Title: Mycobacterium tuberculosis cell-pellet proteome under streptomycin, telaprevir and their combination

Cultures of Mycobacterium tuberculosis were left untreated or exposed to streptomycin, telaprevir, or both, and proteins from the harvested cell pellets were measured by label-free mass spectrometry. Streptomycin is an aminoglycoside antibiotic that binds the 30S ribosomal subunit and causes mistranslation. Telaprevir is a peptidomimetic inhibitor of the hepatitis C virus NS3/4A protease; here it is being examined as a repurposed compound against the bacterium, alone and alongside streptomycin.

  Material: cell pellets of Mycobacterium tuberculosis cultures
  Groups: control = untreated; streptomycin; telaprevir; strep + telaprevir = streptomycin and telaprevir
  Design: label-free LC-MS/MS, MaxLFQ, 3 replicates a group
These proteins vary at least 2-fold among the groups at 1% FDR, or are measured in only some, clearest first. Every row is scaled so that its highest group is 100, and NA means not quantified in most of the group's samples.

hsp (Heat shock protein Hsp (heat-stress-induced ribosome-binding protein A)): control = 25, streptomycin = 41, telaprevir = 17, strep + telaprevir = 100; mbtI (Salicylate synthase): control = 24, streptomycin = 26, telaprevir = 77, strep + telaprevir = 100; Rv3230c (NADPH oxidoreductase): control = 87, streptomycin = 83, telaprevir = 100, strep + telaprevir = 24; desA3 (NADPH-dependent stearoyl-CoA 9-desaturase): control = 100, streptomycin = 79, telaprevir = 89, strep + telaprevir = 26; mbtE (Peptide synthetase MbtE (peptide synthase)): control = 30, streptomycin = 28, telaprevir = 100, strep + telaprevir = 75; Rv2557 (Uncharacterized protein Rv2557): control = 100, streptomycin = 63, telaprevir = 94, strep + telaprevir = 25; mbtD (Polyketide synthetase MbtD (polyketide synthase)): control = 29, streptomycin = 29, telaprevir = 100, strep + telaprevir = 86; mbtF (Peptide synthetase MbtF (peptide synthase)): control = 33, streptomycin = 32, telaprevir = 100, strep + telaprevir = 65; mbtB (Phenyloxazoline synthase MbtB): control = 36, streptomycin = 33, telaprevir = 100, strep + telaprevir = 90; Rv2558 (Uncharacterized protein Rv2558): control = 100, streptomycin = 89, telaprevir = 84, strep + telaprevir = 31.
nrdB (R2-like ligand binding oxidase): control = 100, streptomycin = 60, telaprevir = 95, strep + telaprevir = 32; mymT (Metallothionein): control = 64, streptomycin = 48, telaprevir = 100, strep + telaprevir = 22; Rv0073 (Uncharacterized ABC transporter ATP-binding protein Rv0073): control = 100, streptomycin = 82, telaprevir = 66, strep + telaprevir = 38; PPE18 (PPE family protein PPE18): control = 66, streptomycin = 59, telaprevir = 100, strep + telaprevir = 37; PPE60 (PE family protein PPE60): control = 92, streptomycin = 65, telaprevir = 100, strep + telaprevir = 36; mbtG (L-lysine N6-monooxygenase MbtG): control = NA, streptomycin = 36, telaprevir = 100, strep + telaprevir = 88; Rv0572c (Uncharacterized protein Rv0572c): control = 96, streptomycin = 100, telaprevir = 91, strep + telaprevir = 36; irtA (Mycobactin import ATP-binding/permease protein IrtA): control = 33, streptomycin = 34, telaprevir = 100, strep + telaprevir = 80; ndh (Type II NADH:quinone oxidoreductase Ndh): control = 40, streptomycin = 50, telaprevir = 41, strep + telaprevir = 100; Rv2016 (Hypothetical protein): control = 31, streptomycin = NA, telaprevir = NA, strep + telaprevir = 100.
bfrB (Bacterioferritin BfrB): control = 100, streptomycin = 84, telaprevir = 60, strep + telaprevir = 39; rip1 (Zinc metalloprotease Rip1): control = 45, streptomycin = 54, telaprevir = 70, strep + telaprevir = 100; Rv2632c (Uncharacterized protein Rv2632c): control = 89, streptomycin = 70, telaprevir = 100, strep + telaprevir = 34; mbtC (Polyketide synthetase MbtC (polyketide synthase)): control = 35, streptomycin = 51, telaprevir = 79, strep + telaprevir = 100; irtB (Mycobactin import ATP-binding/permease protein IrtB): control = NA, streptomycin = 37, telaprevir = 100, strep + telaprevir = 77; mbtK (Lysine N-acyltransferase MbtK): control = 41, streptomycin = 40, telaprevir = 96, strep + telaprevir = 100; tgs4 (Probable diacyglycerol O-acyltransferase Tgs4): control = 96, streptomycin = 81, telaprevir = 100, strep + telaprevir = 43; PPE51 (Transporter PPE51): control = 100, streptomycin = 77, telaprevir = 79, strep + telaprevir = 43; narX (Nitrate reductase-like protein NarX): control = 100, streptomycin = 78, telaprevir = 81, strep + telaprevir = 47; mbtM (Medium/long-chain-fatty-acid--[acyl-carrier-protein] ligase MbtM): control = 51, streptomycin = 45, telaprevir = 100, strep + telaprevir = 82.
hrp1 (Hypoxic response protein 1): control = 100, streptomycin = 85, telaprevir = 78, strep + telaprevir = 38; mftF (Pre-mycofactocin glycosyltransferase): control = 100, streptomycin = 75, telaprevir = 97, strep + telaprevir = 46; lprF (Putative diacylated glycolipid transporter LprF): control = 88, streptomycin = 82, telaprevir = 100, strep + telaprevir = 41; fadD5 (Probable fatty-acid-CoA ligase FadD5 (fatty-acid-CoA synthetase) (fatty-acid-CoA synthase)): control = 100, streptomycin = 79, telaprevir = 89, strep + telaprevir = 47; lpqD (Probable conserved lipoprotein LpqD): control = 99, streptomycin = 83, telaprevir = 100, strep + telaprevir = 50; moeW (Possible molybdopterin biosynthesis protein MoeW): control = 93, streptomycin = 71, telaprevir = 100, strep + telaprevir = 50; mmcO (Multicopper oxidase MmcO): control = 63, streptomycin = 61, telaprevir = 100, strep + telaprevir = 48; icl (Isocitrate lyase): control = 49, streptomycin = 54, telaprevir = 50, strep + telaprevir = 100; Rv3269 (Conserved protein): control = 50, streptomycin = 51, telaprevir = 100, strep + telaprevir = 56; mce1A (Mce-family protein Mce1A): control = 100, streptomycin = 73, telaprevir = 83, strep + telaprevir = 48.
lpqH (Lipoprotein LpqH): control = 78, streptomycin = 82, telaprevir = 100, strep + telaprevir = 47; mce1B (Mce-family protein Mce1B): control = 100, streptomycin = 80, telaprevir = 92, strep + telaprevir = 48; lprK (Possible Mce-family lipoprotein LprK (Mce-family lipoprotein Mce1E)): control = 100, streptomycin = 86, telaprevir = 93, strep + telaprevir = 49; mce1F (Mce-family protein Mce1F): control = 100, streptomycin = 77, telaprevir = 92, strep + telaprevir = 50.

Enzymes of mycobactin siderophore synthesis (mbtB, mbtC, mbtD, mbtE, mbtF, mbtG, mbtI, mbtK, mbtM) and the IrtA/IrtB mycobactin importer are higher wherever telaprevir is present than in untreated or streptomycin-only cells, while bacterioferritin BfrB is lowest in the combination. Together these point to an iron-starvation response. In the combination, several hypoxia-associated proteins such as Hrp1, NarX and Tgs4 fall, while the heat-shock protein Hsp rises.